Protein levels across 28 days of neuronal differentiation of human KOLF2.1J iPSCs [1-162 of 5525]

Human KOLF2.1J induced pluripotent stem cells were induced to differentiate into neurons and sampled as undifferentiated cells (day 0) and on days 3, 7, 10, 14, 21 and 28. Whole-cell lysates from each time point were measured by single-shot data-independent acquisition with FAIMS ion mobility filtering. The series traces how the proteome shifts as pluripotent cells turn into maturing neurons.

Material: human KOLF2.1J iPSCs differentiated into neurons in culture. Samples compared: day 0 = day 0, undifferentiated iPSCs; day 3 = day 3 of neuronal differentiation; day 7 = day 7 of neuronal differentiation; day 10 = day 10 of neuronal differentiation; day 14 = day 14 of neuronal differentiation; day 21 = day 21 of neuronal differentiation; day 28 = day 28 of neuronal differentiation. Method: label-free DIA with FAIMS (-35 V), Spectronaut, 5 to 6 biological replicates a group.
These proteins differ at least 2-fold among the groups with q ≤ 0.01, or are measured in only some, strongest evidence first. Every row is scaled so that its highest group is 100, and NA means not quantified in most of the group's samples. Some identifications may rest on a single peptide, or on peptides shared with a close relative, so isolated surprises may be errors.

| gene | protein name | day 0 | day 3 | day 7 | day 10 | day 14 | day 21 | day 28 |
| --- | --- | --- | --- | --- | --- | --- | --- | --- |
| KIAA0513 | Uncharacterized protein KIAA0513 | <1 | 27 | 33 | 70 | 89 | 100 | 99 |
| INA | Alpha-internexin | <1 | 1 | 29 | 44 | 58 | 87 | 100 |
| PSD2 | PH and SEC7 domain-containing protein 2 | <1 | NA | NA | 20 | 58 | 97 | 100 |
| IDUA | Alpha-L-iduronidase | NA | <1 | 26 | 33 | 66 | 98 | 100 |
| MAPT | Microtubule-associated protein | <1 | <1 | 5 | 18 | 38 | 65 | 100 |
| NEFL | Neurofilament light polypeptide | <1 | 2 | 20 | 34 | 60 | 87 | 100 |
| SPOCK3 | Testican-3 | 2 | <1 | 23 | 35 | 64 | 99 | 100 |
| EDIL3 | EGF-like repeat and discoidin I-like domain-containing protein 3 | <1 | 2 | 44 | 63 | 91 | 100 | 95 |
| TAGLN3 | Transgelin-3 | <1 | 13 | 70 | 99 | 100 | 92 | 73 |
| DCX | Neuronal migration protein doublecortin | <1 | 11 | 51 | 79 | 94 | 100 | 97 |
| NCAM2 | Neural cell adhesion molecule 2 | 1 | <1 | 3 | 10 | 33 | 80 | 100 |
| DCLK1 | Serine/threonine-protein kinase DCLK1 | <1 | 4 | 32 | 64 | 82 | 97 | 100 |
| NCAM1 | Neural cell adhesion molecule 1 | <1 | 12 | 50 | 42 | 60 | 86 | 100 |
| RTN1 | Reticulon-1 | <1 | 1 | 15 | 28 | 41 | 81 | 100 |
| DPYSL5 | Dihydropyrimidinase-related protein 5 | <1 | 5 | 32 | 57 | 69 | 93 | 100 |
| CNTN1 | Contactin-1 | <1 | 2 | 13 | 22 | 47 | 81 | 100 |
| SNCG | Gamma-synuclein | NA | <1 | 8 | 25 | 90 | 100 | 74 |
| RUFY3 | Protein RUFY3 | <1 | 8 | 48 | 77 | 86 | 92 | 100 |
| EBF3 | Transcription factor COE3 | <1 | 93 | 100 | 79 | 66 | 51 | 36 |
| GNAZ | Guanine nucleotide-binding protein G(z) subunit alpha | <1 | 9 | 38 | 42 | 61 | 85 | 100 |
| BRSK1 | Serine/threonine-protein kinase BRSK1 | 1 | 9 | 36 | 58 | 76 | 82 | 100 |
| STX1B | Syntaxin-1B | 1 | 3 | 27 | 40 | 55 | 74 | 100 |
| PITPNM2 | Membrane-associated phosphatidylinositol transfer protein 2 | 1 | 5 | 19 | 48 | 77 | 100 | 99 |
| DNAJC6 | Auxilin | <1 | 6 | 24 | 39 | 58 | 84 | 100 |
| GAP43 | Neuromodulin | <1 | 3 | 29 | 70 | 61 | 92 | 100 |
| STX1A | Syntaxin-1A | 1 | 4 | 35 | 44 | 57 | 74 | 100 |
| FSD1L | FSD1-like protein | 1 | 4 | 40 | 62 | 71 | 79 | 100 |
| MTCL3 | Microtubule cross-linking factor 3 | 1 | 13 | 58 | 71 | 76 | 84 | 100 |
| SEPTIN5 | Septin-5 | 2 | 1 | 18 | 37 | 55 | 78 | 100 |
| GDAP1L1 | Ganglioside-induced differentiation-associated protein 1-like 1 | 1 | 13 | 39 | 66 | 78 | 87 | 100 |
| ENO2 | Gamma-enolase | 3 | 1 | 11 | 39 | 71 | 97 | 100 |
| DPYSL4 | Dihydropyrimidinase-related protein 4 | 1 | 17 | 48 | 75 | 91 | 95 | 100 |
| LAMB1 | Laminin subunit beta-1 | 55 | 100 | 13 | 7 | 5 | 3 | 2 |
| ATP8A1 | Phospholipid-transporting ATPase IA | 1 | 7 | 45 | 56 | 73 | 93 | 100 |
| HSPA12A | Heat shock 70 kDa protein 12A | 1 | 5 | 11 | 18 | 35 | 62 | 100 |
| XKR7 | XK-related protein 7 | 2 | 18 | 100 | 89 | 94 | 93 | 95 |
| PCDH9 | Protocadherin-9 | 1 | 4 | 32 | 41 | 48 | 67 | 100 |
| SFXN3 | Sideroflexin-3 | 2 | <1 | 7 | 21 | 43 | 70 | 100 |
| L1CAM | Neural cell adhesion molecule L1 | 2 | 7 | 34 | 51 | 70 | 94 | 100 |
| GPC2 | Glypican-2 | 2 | 11 | 100 | 72 | 72 | 76 | 65 |
| ANK2 | Ankyrin 2 | 2 | 9 | 47 | 51 | 61 | 84 | 100 |
| MAP2 | Microtubule-associated protein 2 | 2 | 4 | 38 | 69 | 80 | 85 | 100 |
| EEF1A2 | Elongation factor 1-alpha 2 | 3 | 2 | 6 | 21 | 45 | 75 | 100 |
| RIMS1 | Regulating synaptic membrane exocytosis protein 1 | NA | 2 | 6 | 22 | 49 | 84 | 100 |
| ATAT1 | Alpha-tubulin N-acetyltransferase 1 | 2 | 7 | 38 | 63 | 79 | 88 | 100 |
| SYNJ1 | Synaptojanin-1 | 1 | 10 | 29 | 49 | 59 | 84 | 100 |
| DPYS | Dihydropyrimidinase | <1 | 3 | 27 | 47 | 64 | 79 | 100 |
| PCDHGB6 | Protocadherin gamma-B6 | 2 | 16 | 50 | 71 | 93 | 100 | 84 |
| NFASC | Neurofascin | 2 | 12 | 58 | 59 | 70 | 89 | 100 |
| YBX3 | Y-box-binding protein 3 | 100 | 40 | 10 | 5 | 4 | 2 | 3 |
| ALCAM | CD166 antigen | 2 | 2 | 36 | 49 | 80 | 91 | 100 |
| MPP3 | MAGUK p55 subfamily member 3 | NA | 1 | 17 | 40 | 69 | 86 | 100 |
| MAP6 | Microtubule-associated protein 6 | <1 | 2 | 16 | 32 | 45 | 62 | 100 |
| TMEM35A | Novel acetylcholine receptor chaperone | 2 | 5 | 29 | 40 | 59 | 94 | 100 |
| PPP2R5B | Serine/threonine-protein phosphatase 2A 56 kDa regulatory subunit beta isoform | 2 | 14 | 44 | 58 | 71 | 86 | 100 |
| RET | Proto-oncogene tyrosine-protein kinase receptor Ret | 1 | <1 | 11 | 26 | 48 | 100 | 97 |
| PAK3 | Serine/threonine-protein kinase PAK 3 | 1 | 1 | 9 | 26 | 49 | 75 | 100 |
| CTNND2 | Catenin delta-2 | 2 | 7 | 20 | 35 | 56 | 76 | 100 |
| IQGAP1 | Ras GTPase-activating-like protein IQGAP1 | 100 | 55 | 17 | 7 | 3 | 2 | 3 |
| ATL1 | Atlastin-1 | 2 | 11 | 48 | 55 | 66 | 83 | 100 |
| NDRG4 | NDRG family member 4 | 2 | 6 | 47 | 80 | 98 | 100 | 94 |
| NEFM | Neurofilament medium polypeptide | <1 | 2 | 25 | 37 | 60 | 78 | 100 |
| CPE | Carboxypeptidase E | 1 | 4 | 43 | 91 | 100 | 91 | 55 |
| MYO5A | Unconventional myosin-Va | 3 | 7 | 26 | 40 | 53 | 77 | 100 |
| NRXN2 | Neurexin-2 | 1 | <1 | 29 | 35 | 56 | 100 | 100 |
| TMOD2 | Tropomodulin-2 | <1 | 10 | 40 | 50 | 65 | 82 | 100 |
| TMEM163 | Transmembrane protein 163 | 1 | NA | 22 | 43 | 75 | 84 | 100 |
| DDAH1 | N(G),N(G)-dimethylarginine dimethylaminohydrolase 1 | 6 | 3 | 8 | 32 | 52 | 76 | 100 |
| DNM1 | Dynamin-1 | 3 | 20 | 34 | 49 | 62 | 73 | 100 |
| MAPRE3 | Microtubule-associated protein RP/EB family member 3 | 2 | 8 | 17 | 46 | 73 | 81 | 100 |
| SLC18A3 | Vesicular acetylcholine transporter | NA | 3 | 36 | 58 | 81 | 95 | 100 |
| SNAP91 | Clathrin coat assembly protein AP180 | NA | 1 | 17 | 26 | 51 | 81 | 100 |
| TUBB2A | Tubulin beta-2A chain | 5 | 3 | 20 | 38 | 64 | 70 | 100 |
| STXBP1 | Syntaxin-binding protein 1 | 3 | 10 | 28 | 36 | 51 | 65 | 100 |
| CBARP | Voltage-dependent calcium channel beta subunit-associated regulatory protein | 2 | 10 | 58 | 77 | 88 | 92 | 100 |
| PLPPR3 | Phospholipid phosphatase-related protein type 3 | 3 | 2 | 16 | 37 | 54 | 83 | 100 |
| SALL4 | Sal-like protein 4 | 100 | 45 | 12 | 5 | 4 | 5 | 3 |
| LAMC1 | Laminin subunit gamma-1 | 60 | 100 | 17 | 11 | 8 | 5 | 3 |
| SARM1 | NAD(+) hydrolase SARM1 | 3 | 22 | 75 | 82 | 86 | 100 | 99 |
| VAT1L | Synaptic vesicle membrane protein VAT-1 homolog-like | 8 | 3 | 9 | 27 | 49 | 76 | 100 |
| SALL2 | Sal-like protein 2 | 100 | 19 | 6 | 4 | 3 | 4 | 3 |
| PCBP4 | Poly(rC)-binding protein 4 | 3 | 85 | 100 | 83 | 65 | 51 | 45 |
| PPFIA3 | Liprin-alpha-3 | 3 | 6 | 27 | 51 | 71 | 88 | 100 |
| SYT1 | Synaptotagmin-1 | 3 | 4 | 30 | 54 | 86 | 90 | 100 |
| ENDOD1 | Endonuclease domain-containing 1 protein | 3 | 3 | 16 | 42 | 63 | 85 | 100 |
| NEGR1 | Neuronal growth regulator 1 | 2 | 2 | 4 | 20 | 56 | 100 | 93 |
| PRPH | Peripherin | 3 | 7 | 100 | 93 | 88 | 74 | 59 |
| SERPINB9 | Serpin B9 | 7 | 4 | 17 | 47 | 76 | 86 | 100 |
| KRT18 | Keratin, type I cytoskeletal 18 | 100 | 31 | 14 | 7 | 6 | 5 | 4 |
| SCAMP5 | Secretory carrier-associated membrane protein 5 | <1 | 8 | 17 | 55 | 85 | 100 | 97 |
| SYP | Synaptophysin | 2 | 28 | 48 | 48 | 68 | 83 | 100 |
| KRT8 | Keratin, type II cytoskeletal 8 | 100 | 34 | 16 | 8 | 7 | 5 | 4 |
| LSAMP | Limbic system-associated membrane protein | 2 | 3 | 49 | 39 | 55 | 73 | 100 |
| MCM6 | DNA replication licensing factor MCM6 | 100 | 83 | 11 | 4 | 4 | 6 | 6 |
| LIN28A | Protein lin-28 homolog A | 100 | 38 | 19 | 13 | 10 | 7 | 4 |
| NACAD | NAC-alpha domain-containing protein 1 | 4 | 3 | 78 | 100 | 90 | 80 | 57 |
| PDE1C | Dual specificity calcium/calmodulin-dependent 3',5'-cyclic nucleotide phosphodiesterase 1C | NA | 6 | NA | 2 | 19 | 68 | 100 |
| GDI1 | Rab GDP dissociation inhibitor alpha | 4 | 15 | 53 | 77 | 93 | 93 | 100 |
| MDGA1 | MAM domain-containing glycosylphosphatidylinositol anchor protein 1 | 3 | 12 | 77 | 76 | 90 | 100 | 85 |
| ELAVL2 | ELAV-like protein 2 | 4 | 44 | 95 | 93 | 90 | 89 | 100 |
| CADPS | Calcium-dependent secretion activator 1 | 1 | 23 | 63 | 75 | 95 | 97 | 100 |
| ZNF141 | Zinc finger protein 141 | 100 | 40 | NA | NA | NA | <1 | NA |
| MAP1A | Microtubule-associated protein 1A | 3 | 50 | 72 | 66 | 61 | 71 | 100 |
| EPB41L3 | Band 4.1-like protein 3 | 4 | 48 | 100 | 91 | 87 | 88 | 94 |
| CRMP1 | Dihydropyrimidinase-related protein 1 | 4 | 12 | 34 | 57 | 74 | 84 | 100 |
| WDR47 | WD repeat-containing protein 47 | 2 | 9 | 46 | 65 | 82 | 90 | 100 |
| REEP1 | Receptor expression-enhancing protein 1 | NA | 4 | 44 | 68 | 78 | 91 | 100 |
| NTRK2 | BDNF/NT-3 growth factors receptor | 3 | <1 | 6 | 20 | 69 | 100 | 100 |
| MAP1B | Microtubule-associated protein 1B | 4 | 28 | 80 | 84 | 84 | 88 | 100 |
| TRIM2 | Tripartite motif-containing protein 2 | 5 | 4 | 19 | 47 | 71 | 85 | 100 |
| NKAIN1 | Sodium/potassium-transporting ATPase subunit beta-1-interacting protein 1 | 3 | 11 | 95 | 92 | 96 | 100 | 99 |
| MCM3 | DNA replication licensing factor MCM3 | 100 | 76 | 11 | 5 | 4 | 6 | 6 |
| NCAPG | Condensin complex subunit 3 | 100 | 96 | 15 | 7 | 4 | 6 | 6 |
| KBTBD11 | Kelch repeat and BTB domain-containing protein 11 | 3 | 3 | 15 | 33 | 56 | 76 | 100 |
| RAPH1 | Ras-associated and pleckstrin homology domains-containing protein 1 | 4 | 7 | 18 | 52 | 80 | 100 | 94 |
| KIF21B | Kinesin-like protein KIF21B | 5 | 5 | 23 | 69 | 92 | 100 | 92 |
| APOE | Apolipoprotein E | 100 | 16 | 6 | 3 | 3 | 4 | 3 |
| SYN1 | Synapsin-1 | 5 | 4 | 17 | 34 | 48 | 69 | 100 |
| DPPA4 | Developmental pluripotency-associated protein 4 | 100 | 25 | 5 | 1 | 2 | 3 | 3 |
| MCM5 | DNA replication licensing factor MCM5 | 100 | 83 | 11 | 5 | 5 | 7 | 6 |
| TLN1 | Talin-1 | 100 | 61 | 16 | 9 | 5 | 5 | 7 |
| EPHB2 | Ephrin type-B receptor 2 | 5 | 40 | 100 | 84 | 75 | 67 | 63 |
| MCM2 | DNA replication licensing factor MCM2 | 100 | 93 | 12 | 6 | 5 | 7 | 7 |
| CNTNAP1 | Contactin-associated protein 1 | 5 | 6 | 30 | 43 | 59 | 77 | 100 |
| RIPOR1 | Rho family-interacting cell polarization regulator 1 | 3 | 49 | 82 | 84 | 84 | 89 | 100 |
| H1-0 | Histone H1.0 | 2 | 18 | 83 | 100 | 85 | 81 | 81 |
| PLXNA1 | Plexin-A1 | 5 | 18 | 45 | 52 | 70 | 85 | 100 |
| SNPH | Syntaphilin | 2 | 2 | 8 | 21 | 36 | 61 | 100 |
| ELAPOR2 | Endosome/lysosome-associated apoptosis and autophagy regulator family member 2 | 2 | 25 | 98 | 99 | 96 | 100 | 78 |
| EPB41L1 | Band 4.1-like protein 1 | 3 | 2 | 4 | 12 | 33 | 68 | 100 |
| GSDME | Gasdermin-E | 4 | 9 | 13 | 27 | 57 | 84 | 100 |
| MCM4 | DNA replication licensing factor MCM4 | 100 | 82 | 11 | 5 | 5 | 7 | 6 |
| SPTBN2 | Spectrin beta chain, non-erythrocytic 2 | 5 | 54 | 100 | 94 | 80 | 75 | 60 |
| RAB3A | Ras-related protein Rab-3A | 4 | 6 | 30 | 51 | 64 | 76 | 100 |
| EPHB1 | Ephrin type-B receptor 1 | 5 | 38 | 93 | 82 | 87 | 99 | 100 |
| ITFG1 | T-cell immunomodulatory protein | 5 | 9 | 30 | 46 | 69 | 98 | 100 |
| GPRIN1 | G protein-regulated inducer of neurite outgrowth 1 | 3 | 12 | 11 | 23 | 40 | 64 | 100 |
| GLIPR2 | Golgi-associated plant pathogenesis-related protein 1 | 5 | 100 | 91 | 56 | 45 | 32 | 27 |
| CLIP2 | CAP-Gly domain-containing linker protein 2 | 5 | 9 | 33 | 63 | 77 | 90 | 100 |
| PRKAR2B | cAMP-dependent protein kinase type II-beta regulatory subunit | 8 | 6 | 13 | 30 | 48 | 74 | 100 |
| SEPTIN3 | Neuronal-specific septin-3 | 3 | 7 | 29 | 48 | 73 | 95 | 100 |
| GNG2 | Guanine nucleotide-binding protein G(I)/G(S)/G(O) subunit gamma-2 | 3 | 3 | 22 | 35 | 43 | 82 | 100 |
| CXADR | Coxsackievirus and adenovirus receptor | 18 | 5 | 29 | 49 | 67 | 85 | 100 |
| PLCL1 | Inactive phospholipase C-like protein 1 | 1 | 2 | 39 | 77 | 95 | 100 | 86 |
| DLL3 | Delta-like protein 3 | 2 | 93 | 100 | 55 | 44 | 41 | 29 |
| MCM7 | DNA replication licensing factor MCM7 | 100 | 79 | 14 | 6 | 6 | 8 | 8 |
| CLCN6 | H(+)/Cl(-) exchange transporter 6 | 5 | 13 | 51 | 37 | 46 | 70 | 100 |
| NOVA1 | RNA-binding protein Nova-1 | 6 | 36 | 67 | 76 | 76 | 83 | 100 |
| GNAO1 | Guanine nucleotide-binding protein G(o) subunit alpha | 5 | 9 | 31 | 33 | 52 | 72 | 100 |
| TNIK | TRAF2 and NCK-interacting protein kinase | 94 | 3 | 5 | 10 | 25 | 64 | 100 |
| MACROH2A2 | Core histone macro-H2A.2 | 5 | 19 | 44 | 48 | 65 | 78 | 100 |
| CACNB1 | Voltage-dependent L-type calcium channel subunit beta-1 | NA | 4 | 40 | 64 | 84 | 92 | 100 |
| AMPH | Amphiphysin | 6 | 12 | 15 | 34 | 54 | 79 | 100 |
| SNX30 | Sorting nexin-30 | 5 | 22 | 55 | 84 | 85 | 85 | 100 |
| DPP6 | A-type potassium channel modulatory protein DPP6 | 3 | NA | 28 | 50 | 73 | 100 | 93 |
| DPYSL3 | Dihydropyrimidinase-related protein 3 | 13 | 5 | 27 | 59 | 82 | 100 | 96 |
| ADGRL3 | Adhesion G protein-coupled receptor L3 | 4 | 10 | 57 | 72 | 96 | 100 | 85 |
| SV2A | Synaptic vesicle glycoprotein 2A | 9 | 2 | 20 | 43 | 40 | 68 | 100 |
| LRRC4B | Leucine-rich repeat-containing protein 4B | 6 | 8 | 33 | 43 | 64 | 87 | 100 |
| ATP1B1 | Sodium/potassium-transporting ATPase subunit beta-1 | 7 | 7 | 38 | 48 | 60 | 73 | 100 |
| TBC1D24 | TBC1 domain family member 24 | 7 | 18 | 47 | 68 | 81 | 83 | 100 |
| PPP3CC | Serine/threonine-protein phosphatase 2B catalytic subunit gamma isoform | 4 | 8 | 28 | 31 | 58 | 87 | 100 |

Classic neuronal proteins, including tau (MAPT), neurofilament light chain, alpha-internexin, doublecortin, GAP43, syntaxin-1A/B and gamma-enolase, are barely detectable at day 0 and rise to peak at days 21 to 28. Some proteins instead peak transiently early, such as the transcription factor EBF3 at days 3 to 7, consistent with a role in initiating the neuronal program. Nuclear and ribosomal proteins tend to decline over the course, in line with cells leaving the proliferative state.